# Proteome of PMA-differentiated human THP-1 macrophages: unstimulated, LPS-stimulated, and LPS-stimulated with CRISPRi silencing of LINC01268 (ROCKI)

Human THP-1 monocytic cells carrying a dCas9-KRAB CRISPR interference construct were differentiated into macrophage-like cells with PMA and compared in three states. Control cells carried the empty vector and were left unstimulated or treated with Salmonella Typhimurium lipopolysaccharide (LPS, 100 ng/ml) for 8 h. In the third group, a guide RNA directed dCas9-KRAB to the promoter of the long noncoding RNA LINC01268 (ROCKI) to repress its transcription before the same LPS treatment. LPS activates TLR4 and drives NF-κB and type I interferon responses in macrophages.

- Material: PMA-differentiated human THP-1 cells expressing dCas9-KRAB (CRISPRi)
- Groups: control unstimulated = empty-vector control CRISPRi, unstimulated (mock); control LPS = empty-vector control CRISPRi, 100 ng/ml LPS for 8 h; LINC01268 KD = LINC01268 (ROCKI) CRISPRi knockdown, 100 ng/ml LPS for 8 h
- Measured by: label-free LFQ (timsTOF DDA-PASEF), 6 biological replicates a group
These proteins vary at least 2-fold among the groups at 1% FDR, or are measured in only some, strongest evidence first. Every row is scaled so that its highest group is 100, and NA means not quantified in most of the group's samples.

| gene | description | control unstimulated | control LPS | LINC01268 KD |
| --- | --- | --- | --- | --- |
| IFIT3 | Interferon-induced protein with tetratricopeptide repeats 3 | 3 | 100 | 80 |
| IFIT2 | Interferon-induced protein with tetratricopeptide repeats 2 | 4 | 100 | 82 |
| TNFAIP2 | Tumor necrosis factor alpha-induced protein 2 | 8 | 100 | 80 |
| SERPINE2 | Glia-derived nexin | 11 | 100 | 73 |
| RIGI | Antiviral innate immune response receptor RIG-I | 15 | 82 | 100 |
| SOD2 | Superoxide dismutase [Mn], mitochondrial | 26 | 100 | 72 |
| ZNFX1 | NFX1-type zinc finger-containing protein 1 | 36 | 100 | 98 |
| IL1B | Interleukin-1 beta | 24 | 100 | 76 |
| MX1 | Interferon-induced GTP-binding protein Mx1 | 16 | 93 | 100 |
| DTX3L | E3 ubiquitin-protein ligase DTX3L | 29 | 95 | 100 |
| MARCKS | Myristoylated alanine-rich C-kinase substrate | 27 | 100 | 68 |
| ICAM1 | Intercellular adhesion molecule 1 | 46 | 100 | 88 |
| PML | Protein PML | 50 | 100 | 94 |
| PLSCR1 | Phospholipid scramblase 1 | 33 | 100 | 85 |
| LPL | Lipoprotein lipase | 100 | 32 | 41 |
| SAMD9 | Sterile alpha motif domain-containing protein 9 | 32 | 75 | 100 |
| RNF213 | E3 ubiquitin-protein ligase RNF213 | 47 | 82 | 100 |
| CD40 | Tumor necrosis factor receptor superfamily member 5 | 40 | 100 | 97 |
| SRC | Proto-oncogene tyrosine-protein kinase Src | 33 | 100 | 97 |
| LCP2 | Lymphocyte cytosolic protein 2 | 46 | 74 | 100 |
| SMAP2 | Stromal membrane-associated protein 2 | 44 | 56 | 100 |
| CD44 | CD44 antigen | 43 | 100 | 87 |
| OAS3 | 2'-5'-oligoadenylate synthase 3 | 48 | 87 | 100 |
| DDX60 | Probable ATP-dependent RNA helicase DDX60 | 40 | 86 | 100 |
| OAS2 | 2'-5'-oligoadenylate synthase 2 | 49 | 85 | 100 |
| MX2 | Interferon-induced GTP-binding protein Mx2 | 44 | 87 | 100 |
| B2M | Beta-2-microglobulin | 46 | 100 | 87 |
| ATF3 | Cyclic AMP-dependent transcription factor ATF-3 | 46 | 100 | 95 |
| LNPK | Endoplasmic reticulum junction formation protein lunapark | 100 | 89 | 50 |

The proteins that vary form a classic LPS response: interferon-stimulated proteins (IFIT2, IFIT3, MX1, MX2, OAS2, OAS3, RIG-I, DDX60) and NF-κB targets (IL1B, TNFAIP2, SOD2, ICAM1, CD40) are low in unstimulated cells and high in both LPS-treated groups, while lipoprotein lipase falls after stimulation. Differences between the knockdown and control LPS groups are modest by comparison. The knockdown and control lines were generated by separate lentiviral transductions, so small differences between them may partly reflect the lines themselves.